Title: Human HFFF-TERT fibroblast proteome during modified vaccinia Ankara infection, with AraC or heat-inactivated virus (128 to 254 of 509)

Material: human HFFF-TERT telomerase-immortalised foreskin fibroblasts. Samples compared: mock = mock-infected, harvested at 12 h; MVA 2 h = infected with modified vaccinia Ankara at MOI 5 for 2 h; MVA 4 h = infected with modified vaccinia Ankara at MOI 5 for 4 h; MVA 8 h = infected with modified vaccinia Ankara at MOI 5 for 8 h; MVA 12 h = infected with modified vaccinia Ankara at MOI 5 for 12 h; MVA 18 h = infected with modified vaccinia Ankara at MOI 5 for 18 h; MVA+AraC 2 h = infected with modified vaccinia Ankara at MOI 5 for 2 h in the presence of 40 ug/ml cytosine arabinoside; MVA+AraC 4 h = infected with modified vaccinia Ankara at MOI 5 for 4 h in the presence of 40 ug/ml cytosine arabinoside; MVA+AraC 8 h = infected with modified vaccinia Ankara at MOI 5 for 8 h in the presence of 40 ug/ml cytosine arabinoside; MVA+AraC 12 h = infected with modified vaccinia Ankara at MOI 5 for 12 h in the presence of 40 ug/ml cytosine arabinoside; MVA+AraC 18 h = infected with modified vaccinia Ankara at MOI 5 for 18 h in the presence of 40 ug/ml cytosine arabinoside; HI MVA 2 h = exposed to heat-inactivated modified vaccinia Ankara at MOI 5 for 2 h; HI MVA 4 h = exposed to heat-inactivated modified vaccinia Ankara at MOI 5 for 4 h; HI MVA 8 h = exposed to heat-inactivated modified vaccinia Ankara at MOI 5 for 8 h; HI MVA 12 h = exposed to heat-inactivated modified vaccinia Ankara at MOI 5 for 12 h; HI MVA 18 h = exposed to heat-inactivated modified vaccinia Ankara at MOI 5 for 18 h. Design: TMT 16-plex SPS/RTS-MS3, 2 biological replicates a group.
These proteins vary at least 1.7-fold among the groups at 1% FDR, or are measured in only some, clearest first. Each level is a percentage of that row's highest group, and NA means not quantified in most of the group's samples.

gene,protein,organism,mock,MVA 2 h,MVA 4 h,MVA 8 h,MVA 12 h,MVA 18 h,MVA+AraC 2 h,MVA+AraC 4 h,MVA+AraC 8 h,MVA+AraC 12 h,MVA+AraC 18 h,HI MVA 2 h,HI MVA 4 h,HI MVA 8 h,HI MVA 12 h,HI MVA 18 h
DDX54,ATP-dependent RNA helicase DDX54,Homo sapiens,100,99,90,42,23,28,99,94,85,80,80,100,99,91,83,87
NUP54,Nucleoporin p54,Homo sapiens,94,96,58,27,25,27,98,95,95,91,94,97,99,100,100,96
OPG099,Entry-fusion complex associated protein OPG095,Vaccinia virus,NA,100,82,91,93,84,62,69,70,68,61,17,21,22,20,19
MVA053,"Expressed protein with predicted Mr of 66,700",Vaccinia virus,NA,49,62,76,100,100,48,55,72,83,74,21,20,20,19,17
MVA049,Putative 85.9k protein,Vaccinia virus,NA,65,73,84,100,100,60,86,91,93,96,15,15,15,15,17
ZFP36L2,mRNA decay activator protein ZFP36L2,Homo sapiens,28,32,21,19,15,15,30,21,22,29,25,39,36,36,63,100
OPG198,Pseudokinase OPG198,Vaccinia virus,NA,63,81,65,58,46,71,100,86,72,60,8,8,9,9,10
MVA143,Putative 30.8k protein,Vaccinia virus,NA,22,68,87,100,82,20,38,59,51,36,15,12,14,12,17
HERC5,E3 ISG15--protein ligase HERC5,Homo sapiens,2,3,4,4,4,6,3,6,15,20,18,3,3,7,32,100
CEBPB,CCAAT/enhancer-binding protein beta,Homo sapiens,27,21,24,15,14,13,22,24,28,34,33,29,30,32,58,100
TENT5A,Terminal nucleotidyltransferase 5A,Homo sapiens,23,21,23,20,16,17,23,30,55,49,35,28,27,55,95,100
SEMA7A,Semaphorin-7A,Homo sapiens,78,91,51,33,22,23,84,59,33,28,26,100,97,78,59,53
CEBPD,CCAAT/enhancer-binding protein delta,Homo sapiens,22,34,27,23,16,14,33,23,30,41,41,34,31,34,59,100
MVA068,Topoisomerase II,Vaccinia virus,NA,74,66,82,99,100,66,56,44,42,37,30,33,27,24,21
TIMP1,Metalloproteinase inhibitor 1,Homo sapiens,100,33,21,13,11,16,37,18,15,16,26,98,74,56,56,79
MVA055,Membrane protein,Vaccinia virus,NA,43,83,95,100,98,41,56,77,76,68,25,25,24,22,22
SPIN1,Spindlin-1,Homo sapiens,100,93,81,61,45,35,94,95,89,79,66,100,95,89,87,80
FSTL1,Follistatin-related protein 1,Homo sapiens,94,60,27,18,14,15,59,26,18,18,24,100,78,52,45,67
ACAM3000_MVA_071,Protein G3,Vaccinia virus,NA,72,74,85,93,100,54,60,60,58,57,8,13,15,16,22
ZNFX1,NFX1-type zinc finger-containing protein 1,Homo sapiens,42,36,32,27,25,27,39,36,44,42,38,46,46,53,84,100
APOL2,Apolipoprotein L2,Homo sapiens,22,21,23,22,20,25,20,21,23,23,26,21,21,25,48,100
MCM3AP,Germinal-center associated nuclear protein,Homo sapiens,94,90,67,36,34,37,93,88,90,86,87,99,99,100,96,98
OPG135,Virion membrane protein OPG135,Vaccinia virus,NA,45,53,77,100,92,31,37,37,38,31,11,16,16,15,17
AMOTL2,Angiomotin-like protein 2,Homo sapiens,60,55,46,36,30,29,51,50,55,60,56,84,64,65,87,100
WARS1,"Tryptophan--tRNA ligase, cytoplasmic",Homo sapiens,24,23,23,24,24,26,23,23,25,25,26,24,23,26,37,100
TWSG1,Twisted gastrulation protein homolog 1,Homo sapiens,95,81,52,40,38,38,79,51,40,37,36,100,96,83,78,75
C3orf38,Uncharacterized protein C3orf38,Homo sapiens,92,67,38,23,23,25,80,34,38,35,36,88,100,85,97,84
HELZ2,3'-5' exoribonuclease HELZ2,Homo sapiens,17,19,19,19,18,19,18,20,21,23,27,18,19,24,52,100
CEP57,Centrosomal protein of 57 kDa,Homo sapiens,91,88,66,47,32,18,78,61,52,53,52,100,85,61,55,58
C19orf53,Leydig cell tumor 10 kDa protein homolog,Homo sapiens,100,91,78,64,48,34,85,72,71,67,58,93,92,84,84,80
OPG054,Serine/threonine-protein kinase 2,Vaccinia virus,NA,48,49,69,100,98,48,43,37,41,36,27,26,23,20,19
EURL,Protein EURL homolog,Homo sapiens,30,35,40,38,33,33,36,59,91,94,100,35,34,37,64,60
SOD2,"Superoxide dismutase [Mn], mitochondrial",Homo sapiens,33,31,34,36,33,41,33,34,39,49,79,33,34,41,44,100
CHCHD2P9,"Putative coiled-coil-helix-coiled-coil-helix domain-containing protein CHCHD2P9, mitochondrial",Homo sapiens,91,75,59,31,17,15,76,57,40,25,28,100,85,65,52,52
NUP88,Nuclear pore complex protein Nup88,Homo sapiens,97,93,88,67,54,45,97,94,95,95,98,100,96,96,99,99
RRP36,Ribosomal RNA processing protein 36 homolog,Homo sapiens,100,77,58,35,25,23,79,61,56,56,67,92,84,70,61,63
SPARC,SPARC,Homo sapiens,100,54,23,15,13,16,56,23,14,15,18,99,73,49,41,42
MASP1,Mannan-binding lectin serine protease 1,Homo sapiens,100,59,37,24,18,23,58,34,24,23,27,87,74,53,43,76
C1R,Complement C1r subcomponent,Homo sapiens,61,26,17,13,7,9,26,13,14,15,23,62,43,38,45,100
JUND,Transcription factor JunD,Homo sapiens,93,94,80,81,77,71,92,81,56,39,31,96,100,85,78,73
HMOX1,Heme oxygenase 1,Homo sapiens,36,33,32,28,24,24,32,32,33,49,100,38,40,37,35,37
ACAM3000_MVA_082,Protein OPG097,Vaccinia virus,NA,44,52,70,96,100,41,43,39,45,41,20,20,18,17,16
CEP78,Centrosomal protein of 78 kDa,Homo sapiens,98,85,60,38,32,25,92,73,56,46,38,100,93,72,64,50
CMAS,N-acylneuraminate cytidylyltransferase,Homo sapiens,91,88,82,54,41,39,89,93,86,89,96,92,92,92,94,100
RRAD,GTP-binding protein RAD,Homo sapiens,30,31,32,32,31,33,32,37,45,58,100,32,34,37,67,91
RND3,Rho-related GTP-binding protein RhoE,Homo sapiens,38,36,29,25,22,22,35,33,41,55,100,48,52,56,79,99
HSPA13,Heat shock 70 kDa protein 13,Homo sapiens,54,49,48,47,44,47,50,49,56,69,100,52,50,51,50,52
PRSS23,Serine protease 23,Homo sapiens,40,30,29,25,25,32,33,32,35,36,42,39,36,37,47,100
SCD,Stearoyl-CoA desaturase,Homo sapiens,100,86,66,38,24,18,80,69,42,25,18,83,88,60,40,25
MAGED1,Melanoma-associated antigen D1,Homo sapiens,100,55,30,22,15,17,50,31,18,17,18,100,82,50,45,32
IFI16,Gamma-interferon-inducible protein 16,Homo sapiens,48,48,46,42,42,46,47,48,51,52,59,48,47,52,71,100
CYBA,Cytochrome b-245 light chain,Homo sapiens,37,87,61,40,13,15,78,49,21,11,11,100,83,44,22,22
NUP58,Nucleoporin p58/p45,Homo sapiens,89,100,53,25,20,23,93,93,88,84,87,94,93,94,97,94
TERF1,Telomeric repeat-binding factor 1,Homo sapiens,82,82,67,39,39,38,84,79,82,90,100,88,77,73,72,76
ZER1,Protein zer-1 homolog,Homo sapiens,100,71,67,51,36,27,74,62,49,39,25,95,87,73,62,50
OPG115,Core protein OPG115,Vaccinia virus,NA,70,81,85,100,86,74,73,72,76,67,48,47,45,39,36
HIP1R,Huntingtin-interacting protein 1-related protein,Homo sapiens,34,29,32,32,29,33,29,33,33,34,38,33,33,36,49,100
NOCT,Nocturnin,Homo sapiens,39,41,53,43,36,31,43,81,97,95,88,44,46,57,88,100
SP110,Sp110 nuclear body protein,Homo sapiens,36,38,34,33,32,28,38,34,32,42,39,38,35,43,60,100
PLD3,5'-3' exonuclease PLD3,Homo sapiens,77,92,77,60,42,36,94,75,57,44,38,100,93,79,60,62
MVA099,16.9k structural protein,Vaccinia virus,NA,64,73,87,98,100,65,71,73,78,73,42,45,40,37,35
NSUN5,28S rRNA (cytosine-C(5))-methyltransferase,Homo sapiens,93,93,75,55,41,34,97,85,79,72,75,100,97,93,86,80
SERPINE1,Plasminogen activator inhibitor 1,Homo sapiens,66,54,42,29,21,24,70,48,34,32,32,89,100,73,67,52
PCOLCE,Procollagen C-endopeptidase enhancer 1,Homo sapiens,100,54,35,17,11,13,59,33,19,14,15,79,67,43,36,29
SIL1,Nucleotide exchange factor SIL1,Homo sapiens,100,71,46,43,39,42,72,42,37,42,47,96,89,81,75,73
APP,Amyloid-beta precursor protein,Homo sapiens,72,65,33,22,16,17,64,33,30,28,31,100,74,50,49,69
TRIM21,E3 ubiquitin-protein ligase TRIM21,Homo sapiens,50,44,42,40,40,40,48,42,40,38,36,52,50,53,74,100
SAMD9L,Sterile alpha motif domain-containing protein 9-like,Homo sapiens,30,27,24,25,24,26,27,25,20,25,30,29,30,32,52,100
ZC3H12C,Probable ribonuclease ZC3H12C,Homo sapiens,43,40,42,39,37,39,41,51,75,100,98,44,45,45,61,76
NSA2,Ribosome biogenesis protein NSA2 homolog,Homo sapiens,86,93,81,53,35,31,90,81,75,73,78,100,96,74,71,75
DNAJB4,DnaJ homolog subfamily B member 4,Homo sapiens,39,44,46,48,50,51,44,53,68,78,100,41,40,41,42,45
ITPRIP,"Inositol 1,4,5-trisphosphate receptor-interacting protein",Homo sapiens,34,38,39,40,38,37,36,37,39,44,40,39,40,42,50,100
IGFBP7,Insulin-like growth factor-binding protein 7,Homo sapiens,100,52,34,24,18,26,53,37,26,22,29,84,76,53,46,54
TRIM26,Tripartite motif-containing protein 26,Homo sapiens,46,45,44,44,45,47,47,49,51,53,55,48,47,50,70,100
TXNIP,Thioredoxin-interacting protein,Homo sapiens,44,21,17,15,11,13,24,23,48,72,100,32,30,26,27,28
MMP2,72 kDa type IV collagenase,Homo sapiens,72,37,37,31,24,32,41,31,31,29,41,66,60,49,51,100
LUM,Lumican,Homo sapiens,100,61,31,21,19,24,62,34,25,24,29,92,68,54,47,48
THAP11,THAP domain-containing protein 11,Homo sapiens,93,84,66,47,37,36,84,76,53,55,48,100,90,82,79,86
FGF2,Fibroblast growth factor 2,Homo sapiens,45,46,45,45,45,45,45,46,49,53,57,45,45,50,57,100
LAMA2,Laminin subunit alpha-2,Homo sapiens,100,71,45,28,22,24,75,38,29,25,28,92,74,53,40,32
GPC1,Glypican-1,Homo sapiens,100,83,70,51,47,42,81,68,51,43,44,91,93,96,82,79
C14orf119,Uncharacterized protein C14orf119,Homo sapiens,96,82,59,41,26,21,81,65,51,41,43,100,92,65,52,70
RTL8C,Retrotransposon Gag-like protein 8C,Homo sapiens,98,64,53,35,29,26,69,48,35,32,28,100,81,65,56,54
COG6,Conserved oligomeric Golgi complex subunit 6,Homo sapiens,34,35,34,34,34,36,35,38,47,52,54,35,34,40,62,100
ITM2B,Integral membrane protein 2B,Homo sapiens,68,83,49,33,24,24,83,53,38,31,34,100,76,47,49,94
ECM1,Extracellular matrix protein 1,Homo sapiens,92,79,46,32,28,27,80,44,34,30,32,100,85,67,56,55
CDC20,Cell division cycle protein 20 homolog,Homo sapiens,75,47,29,27,23,14,47,27,22,18,14,100,82,53,56,64
TRIM5,Tripartite motif-containing protein 5,Homo sapiens,68,51,41,35,27,26,56,39,43,42,44,65,54,61,87,100
GLE1,mRNA export factor GLE1,Homo sapiens,94,94,88,63,51,47,96,93,93,92,88,100,100,96,98,94
TBX3,T-box transcription factor TBX3,Homo sapiens,94,71,53,37,31,30,72,55,45,48,46,100,96,83,85,79
PLAU,Urokinase-type plasminogen activator,Homo sapiens,61,47,35,29,27,32,45,33,27,37,58,63,64,53,50,100
PXDN,Peroxidasin homolog,Homo sapiens,96,81,57,46,42,46,78,55,47,46,49,100,96,81,70,65
PARP14,Protein mono-ADP-ribosyltransferase PARP14,Homo sapiens,34,32,30,27,24,24,31,30,32,33,26,33,32,34,69,100
RBM28,RNA-binding protein 28,Homo sapiens,98,100,93,58,45,48,96,94,92,94,98,97,99,96,94,95
COL1A1,Collagen alpha-1(I) chain,Homo sapiens,100,53,35,20,16,17,52,34,20,16,16,67,59,42,34,20
DDX27,Probable ATP-dependent RNA helicase DDX27,Homo sapiens,100,95,92,73,50,43,94,88,86,83,80,96,99,87,85,83
SCAPER,S phase cyclin A-associated protein in the endoplasmic reticulum,Homo sapiens,100,88,57,35,31,27,84,55,33,35,39,100,98,83,73,56
VASN,Vasorin,Homo sapiens,78,58,47,33,24,27,55,48,39,40,47,68,76,63,56,100
COX17,Cytochrome c oxidase copper chaperone,Homo sapiens,97,91,99,84,72,49,92,95,99,90,75,100,97,97,96,91
LONP2,"Lon protease homolog 2, peroxisomal",Homo sapiens,100,81,52,41,33,29,79,53,50,48,50,99,92,78,61,53
THBS1,Thrombospondin-1,Homo sapiens,89,62,42,33,31,36,60,41,34,29,35,100,94,72,59,76
RBM5,RNA-binding protein 5,Homo sapiens,65,62,59,54,44,45,62,65,73,82,100,65,61,58,64,66
TMEM248,Transmembrane protein 248,Homo sapiens,75,85,61,43,30,26,85,60,45,35,33,100,86,52,42,62
RPL7L1,Ribosomal protein uL30-like,Homo sapiens,90,96,87,55,44,38,94,90,84,83,94,99,100,83,79,79
FADS2,Acyl-CoA 6-desaturase,Homo sapiens,100,84,74,49,32,22,85,78,54,37,26,84,88,75,51,35
COL12A1,Collagen alpha-1(XII) chain,Homo sapiens,100,92,69,44,32,31,94,70,46,35,32,98,98,74,50,41
COL3A1,Collagen alpha-1(III) chain,Homo sapiens,100,79,60,39,30,34,75,56,38,31,32,90,80,57,44,37
MVA189,Putative 21.7k protein,Vaccinia virus,NA,74,74,44,36,30,92,100,63,49,41,12,13,16,14,16
KLHDC2,Kelch domain-containing protein 2,Homo sapiens,78,89,79,64,42,36,82,82,69,55,42,100,82,78,41,39
KIF20B,Kinesin-like protein KIF20B,Homo sapiens,75,100,82,70,56,39,96,82,76,65,54,96,86,64,55,53
TNFRSF12A,Tumor necrosis factor receptor superfamily member 12A,Homo sapiens,35,50,42,44,36,31,44,48,66,80,100,42,48,42,31,32
CRIM1,Cysteine-rich motor neuron 1 protein,Homo sapiens,78,84,47,33,27,22,80,52,42,37,35,100,83,53,43,58
GMPR,GMP reductase 1,Homo sapiens,33,30,33,32,33,33,34,32,31,31,33,35,35,35,53,100
CCN2,CCN family member 2,Homo sapiens,46,68,57,51,53,49,66,74,87,97,100,87,70,67,81,80
AXL,Tyrosine-protein kinase receptor UFO,Homo sapiens,81,83,63,41,32,28,88,65,41,33,28,100,83,55,39,43
LRIG2,Leucine-rich repeats and immunoglobulin-like domains protein 2,Homo sapiens,55,53,50,36,28,27,53,52,56,66,100,62,59,55,50,63
SPDL1,Protein Spindly,Homo sapiens,94,95,84,91,94,81,94,78,61,48,34,100,96,71,49,35
COL2A1,Collagen alpha-1(II) chain,Homo sapiens,100,65,38,23,23,30,66,40,22,24,31,81,67,46,34,21
CEP131,Centrosomal protein of 131 kDa,Homo sapiens,86,95,76,67,58,52,100,79,66,60,47,98,95,91,94,80
PHF19,PHD finger protein 19,Homo sapiens,87,82,65,60,45,35,88,66,43,32,29,100,90,62,51,46
FLT1,Vascular endothelial growth factor receptor 1,Homo sapiens,89,89,71,56,50,46,89,70,63,57,60,100,94,86,95,92
SURF6,Surfeit locus protein 6,Homo sapiens,92,88,89,79,59,47,89,91,90,94,100,93,88,84,84,81
PCNT,Pericentrin,Homo sapiens,100,87,76,65,61,51,89,78,69,61,52,96,92,87,85,84
NUP214,Nuclear pore complex protein Nup214,Homo sapiens,97,94,83,62,58,52,93,91,92,91,91,94,96,95,100,92
CDR2,Cerebellar degeneration-related protein 2,Homo sapiens,91,74,60,44,39,37,80,61,59,53,71,100,95,76,61,60
COL1A2,Collagen alpha-2(I) chain,Homo sapiens,100,56,41,26,20,23,56,40,27,21,21,76,66,47,38,30
ITGBL1,Integrin beta-like protein 1,Homo sapiens,100,64,44,37,35,37,66,49,35,37,33,86,83,68,58,45